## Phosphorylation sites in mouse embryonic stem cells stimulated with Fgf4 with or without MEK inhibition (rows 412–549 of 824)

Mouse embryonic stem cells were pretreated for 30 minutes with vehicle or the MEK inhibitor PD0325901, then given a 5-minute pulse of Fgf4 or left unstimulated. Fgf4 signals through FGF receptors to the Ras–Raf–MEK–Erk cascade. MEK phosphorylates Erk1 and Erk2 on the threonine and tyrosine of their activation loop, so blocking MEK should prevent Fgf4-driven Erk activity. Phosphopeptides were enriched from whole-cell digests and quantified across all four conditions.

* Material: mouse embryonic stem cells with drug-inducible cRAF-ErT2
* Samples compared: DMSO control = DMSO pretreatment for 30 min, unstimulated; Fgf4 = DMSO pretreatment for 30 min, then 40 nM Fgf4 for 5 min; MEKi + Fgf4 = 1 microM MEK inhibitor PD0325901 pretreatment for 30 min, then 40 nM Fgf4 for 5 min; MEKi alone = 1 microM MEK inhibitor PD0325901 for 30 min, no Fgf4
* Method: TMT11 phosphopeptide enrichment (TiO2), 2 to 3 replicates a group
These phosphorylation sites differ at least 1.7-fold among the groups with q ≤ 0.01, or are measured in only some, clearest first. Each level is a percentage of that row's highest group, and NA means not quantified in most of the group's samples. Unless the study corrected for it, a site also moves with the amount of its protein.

Gene	Site	Accession	Protein	DMSO control	Fgf4	MEKi + Fgf4	MEKi alone
Otud4	S554	B2RRE7	OTU domain-containing protein 4	100	56	45	51
Hirip3	S310	Q8BLH7	HIRA-interacting protein 3	100	67	45	55
Hirip3	S313	Q8BLH7	HIRA-interacting protein 3	100	65	44	55
Ppig	T405	A2AR02	Peptidyl-prolyl cis-trans isomerase G	100	58	43	60
Iws1	S280	Q8C1D8	Protein IWS1 homolog	100	56	38	52
Akap12	S273	Q9WTQ5	A-kinase anchor protein 12	87	100	52	57
Suclg1	T87	Q9WUM5	Succinate--CoA ligase [ADP/GDP-forming] subunit alpha, mitochondrial	100	66	44	68
CWC27	S231	Q6UX04	Spliceosome-associated protein CWC27 homolog	100	65	44	56
Sptbn1	T2319	Q62261	Spectrin beta chain, non-erythrocytic 1	100	65	45	61
Nhsl3	S320 and/or S328	A2A7S8	NHS-like protein 3	100	59	53	59
Myo10	S961 and/or S964	F8VQB6	Unconventional myosin-X	100	89	47	53
Arid4a	S1144	F8VPQ2	AT-rich interactive domain-containing protein 4A	100	57	43	50
Eif4g1	S1211	Q6NZJ6	Eukaryotic translation initiation factor 4 gamma 1	100	80	47	59
Chd8	S2077	Q09XV5	Chromodomain-helicase-DNA-binding protein 8	100	62	47	51
Rsf1	S228	E9PWW9	Remodeling and spacing factor 1	100	70	47	62
Casc3	S115	Q8K3W3	Protein CASC3	100	65	50	64
Orc6	S206	Q9WUJ8	Origin recognition complex subunit 6	100	59	47	47
Mark2	S514	Q05512	Serine/threonine-protein kinase MARK2	49	61	100	87
Shb	Y240	Q6PD21	SH2 domain-containing adapter protein B	100	70	52	53
Kif20a	S542	P97329	Kinesin-like protein KIF20A	100	61	45	50
Lsm14a	S346	Q8K2F8	Protein LSM14 homolog A	100	59	48	60
Rfc1	S363	P35601	Replication factor C subunit 1	100	70	46	53
Tut7	S884 and/or S891	Q5BLK4	Terminal uridylyltransferase 7	100	64	49	55
Slc16a1	S213	P53986	Monocarboxylate transporter 1	100	66	47	50
Arid4a	S1149	F8VPQ2	AT-rich interactive domain-containing protein 4A	100	58	42	50
Supt6h	S12	Q62383	Transcription elongation factor SPT6	42	46	46	100
IMPDH2	S160	P12268	Inosine-5'-monophosphate dehydrogenase 2	100	79	46	61
Rif1	S1043	Q6PR54	Telomere-associated protein RIF1	88	100	87	43
Dlc1	S98	Q9R0Z9	Rho GTPase-activating protein 7	86	100	65	43
Tacc1	S284	Q6Y685	Transforming acidic coiled-coil-containing protein 1	93	100	58	52
Rif1	S1412 and/or S1414	Q6PR54	Telomere-associated protein RIF1	46	72	100	97
Mast2	S1517	Q60592	Microtubule-associated serine/threonine-protein kinase 2	100	82	58	53
Ncoa3	S544	O09000	Nuclear receptor coactivator 3	100	65	51	57
Htatsf1	S724	Q8BGC0	17S U2 SnRNP complex component HTATSF1	100	70	50	59
Pdap1	S60	Q3UHX2	28 kDa heat- and acid-stable phosphoprotein	45	71	100	79
Atrx	S1041	Q61687	Transcriptional regulator ATRX	100	64	45	55
Iws1	T299	Q8C1D8	Protein IWS1 homolog	100	68	47	56
Sos1	S1147	Q62245	Son of sevenless homolog 1	53	100	45	49
Srrm1	S207	Q52KI8	Serine/arginine repetitive matrix protein 1	100	57	46	49
Fnbp1	T294	Q80TY0	Formin-binding protein 1	48	57	100	83
Zc3h11a	S741	Q6NZF1	Zinc finger CCCH domain-containing protein 11A	62	100	50	50
Myo1g	Y15	Q5SUA5	Unconventional myosin-Ig	100	61	47	54
Set	S30	Q9EQU5	Protein SET	46	74	100	86
Tp53bp1	S332	P70399	TP53-binding protein 1	100	68	50	61
Macf1	S4458	Q9QXZ0	Microtubule-actin cross-linking factor 1, isoforms 1/2/3/4	50	74	100	91
Wdr43	S657 and/or S658	Q6ZQL4	WD repeat-containing protein 43	100	59	46	57
Arhgap39	S384	P59281	Rho GTPase-activating protein 39	100	58	43	57
Surf6	S55	P70279	Surfeit locus protein 6	43	58	100	85
Vcl	S721	Q64727	Vinculin	100	64	45	49
Cobl	S235	Q5NBX1	Protein cordon-bleu	51	66	100	66
Atad2	S892	Q8CDM1	ATPase family AAA domain-containing protein 2	50	74	100	88
Rif1	S1416	Q6PR54	Telomere-associated protein RIF1	46	69	100	82
ZNF699/ZNF217	T435	A0A087WNP5	Zinc finger protein 699	47	76	100	83
Prp4k	S240 and/or S242	Q61136	Serine/threonine-protein kinase PRP4 homolog	100	64	57	42
Ubap1	S146	Q8BH48	Ubiquitin-associated protein 1	75	100	58	56
Ccnl1	S335 and/or T336 and/or S341	Q52KE7	Cyclin-L1	100	67	52	59
Rcc2	S44	Q8BK67	Protein RCC2	48	80	100	81
Ddx3x	S131	Q62167	ATP-dependent RNA helicase DDX3X	100	69	52	55
Cabin1	S2126	G3X8Q1	Calcineurin-binding protein cabin-1	100	84	55	60
Gpatch8	S1007	A2A6A1	G patch domain-containing protein 8	50	62	100	76
Cic	S2299	Q924A2	Protein capicua homolog	100	93	53	61
Akap12	S234	Q9WTQ5	A-kinase anchor protein 12	52	71	100	92
Srrm1	S209	Q52KI8	Serine/arginine repetitive matrix protein 1	100	57	47	50
Gmnn	T79	O88513	Geminin	69	87	100	50
Pdcd5	Y126	P56812	Programmed cell death protein 5	48	69	100	76
Bms1	S642	Q6PGF5	BMS1 homolog, ribosome assembly protein (Yeast)	100	68	50	55
Gtse1	S720	Q8R080	G2 and S phase-expressed protein 1	96	100	57	72
Dnttip2	S353	Q8R2M2	Deoxynucleotidyltransferase terminal-interacting protein 2	100	67	52	49
Polr2a	S1920	P08775	DNA-directed RNA polymerase II subunit RPB1	100	66	53	51
Zc3hc1	T412	Q80YV2	Zinc finger C3HC-type protein 1	77	54	99	100
Rfx7	S1177	F8VPJ6	DNA-binding protein RFX7	47	56	100	69
Phf20	S159	Q8BLG0	PHD finger protein 20	52	70	100	95
Ncapg	S965	E9PWG6	Non-SMC condensin I complex, subunit G	57	71	100	89
Nifk	T296	Q91VE6	MKI67 FHA domain-interacting nucleolar phosphoprotein	100	76	53	62
Nfrkb	S351	Q6PIJ4	Nuclear factor related to kappa-B-binding protein	100	70	55	61
Sec62	T375	Q8BU14	Translocation protein SEC62	100	75	50	59
Rtn4	S953	Q99P72	Reticulon-4	45	88	100	96
Asxl2	S1121	Q8BZ32	Putative Polycomb group protein ASXL2	100	74	54	50
Kif1b	S1057	Q60575	Kinesin-like protein KIF1B	100	76	66	52
Hps5	S563	P59438	BLOC-2 complex member HPS5	100	60	44	64
Dlc1	S86	Q9R0Z9	Rho GTPase-activating protein 7	88	100	66	45
Zc3h13	S1526	E9Q784	Zinc finger CCCH domain-containing protein 13	100	84	57	73
Pcm1	S380 and/or S386	Q9R0L6	Pericentriolar material 1 protein	65	100	57	50
Helz	S1126	Q6DFV5	Probable helicase with zinc finger domain	55	61	100	83
Ppm1g	T525	Q61074	Protein phosphatase 1G	51	73	100	77
Cep70	S23	Q6IQY5	Centrosomal protein of 70 kDa	100	88	50	60
R3hdm2	S381 and/or S393	Q80TM6	R3H domain-containing protein 2	55	46	51	100
Safb/Safb2	S227	D3YXK2	Scaffold attachment factor B1	100	73	47	57
Alpk3	S1153	Q924C5	Alpha-protein kinase 3	100	56	44	56
Prpf40a	T369	Q9R1C7	Pre-mRNA-processing factor 40 homolog A	100	59	49	46
Psrc1	S70	Q9D0P7	Proline/serine-rich coiled-coil protein 1	100	63	49	49
Mapk6	S703	Q61532	Mitogen-activated protein kinase 6	59	50	100	92
Cast	S219	P51125	Calpastatin	45	92	100	86
Iws1	S307	Q8C1D8	Protein IWS1 homolog	50	55	100	72
Eif4b	S459	Q8BGD9	Eukaryotic translation initiation factor 4B	100	68	51	62
Iws1	S386	Q8C1D8	Protein IWS1 homolog	100	69	51	55
Ranbp2	T1150	Q9ERU9	E3 SUMO-protein ligase RanBP2	100	71	50	56
Bms1	S805	Q6PGF5	BMS1 homolog, ribosome assembly protein (Yeast)	100	58	46	54
PLK1	T210	P53350	Serine/threonine-protein kinase PLK1	100	67	47	56
Marcks	S27	P26645	Myristoylated alanine-rich C-kinase substrate	54	62	100	81
Fancd2	S1434	Q80V62	Fanconi anemia group D2 protein homolog	100	69	49	69
Zbtb32	S144	Q9JKD9	Zinc finger and BTB domain-containing protein 32	100	61	57	55
BRAF	S419	P15056	Serine/threonine-protein kinase B-raf	63	49	70	100
Exoc1	S463	Q8R3S6	Exocyst complex component 1	100	60	45	54
Rhbdf1	S391	Q6PIX5	Inactive rhomboid protein 1	96	100	56	63
Usp47	S1014 and/or T1016	Q8BY87	Ubiquitin carboxyl-terminal hydrolase 47	44	70	95	100
Dkc1	T458	Q9ESX5	H/ACA ribonucleoprotein complex subunit DKC1	49	73	100	70
Rabl6	T597 and/or T601	Q5U3K5	Rab-like protein 6	100	72	53	58
Zcchc7	S522	B1AX39	Zinc finger CCHC domain-containing protein 7	100	61	42	55
Usp11	S596	Q99K46	Ubiquitin carboxyl-terminal hydrolase 11	100	69	51	54
Iws1	S306	Q8C1D8	Protein IWS1 homolog	50	55	100	72
Nol6	S65	Q8R5K4	Nucleolar protein 6	100	78	53	64
Mphosph10	S164	Q810V0	U3 small nucleolar ribonucleoprotein protein MPP10	100	64	49	52
PLXNB1	T1854	O43157	Plexin-B1	100	75	52	50
Bud13	S341 and/or S344	Q8R149	BUD13 homolog	100	65	52	62
Thumpd1	S86	Q99J36	THUMP domain-containing protein 1	49	57	100	75
Zc3h18	S169	Q0P678	Zinc finger CCCH domain-containing protein 18	100	71	51	69
Aplf	S131	Q9D842	Aprataxin and PNK-like factor	100	68	51	50
Mark3/Mark2/Mark4/…	T211	Q03141	MAP/microtubule affinity-regulating kinase 3	100	69	53	59
Mcm2	S12	P97310	DNA replication licensing factor MCM2	100	66	49	61
Mtcl1	S1398	Q3UHU5	Microtubule cross-linking factor 1	100	54	46	55
Gab1	S251	Q9QYY0	GRB2-associated-binding protein 1	67	100	62	56
Trim28	S501	Q62318	Transcription intermediary factor 1-beta	72	91	100	52
Morc3	S599	F7BJB9	MORC family CW-type zinc finger protein 3	100	72	52	61
Rad18	S158	Q9QXK2	E3 ubiquitin-protein ligase RAD18	51	66	75	100
Scaf11	S843	E9PZM7	SR-related CTD-associated factor 11	100	55	46	46
Scaf4	S1167	Q7TSH6	SR-related and CTD-associated factor 4	100	77	55	62
Pdap1	S63	Q3UHX2	28 kDa heat- and acid-stable phosphoprotein	45	67	100	75
Cep192	T1069	E9Q4Y4	Centrosomal protein 192	100	75	53	65
Srrm1	S211	Q52KI8	Serine/arginine repetitive matrix protein 1	100	58	49	52
Acaca	S23	Q5SWU9	Acetyl-CoA carboxylase 1	69	100	54	60
Tle3	T319	Q08122	Transducin-like enhancer protein 3	48	71	74	100
Cbfb	S173	Q08024	Core-binding factor subunit beta	48	54	100	70
TRA2B	S29	P62995	Transformer-2 protein homolog beta	100	49	44	45
Arhgap12	S444	Q8C0D4	Rho GTPase-activating protein 12	100	61	56	57
Wee1	S139	P47810	Wee1-like protein kinase	100	73	54	57
Atad2	S894	Q8CDM1	ATPase family AAA domain-containing protein 2	52	74	100	86
Mier1	S491	Q5UAK0	Mesoderm induction early response protein 1	100	74	45	49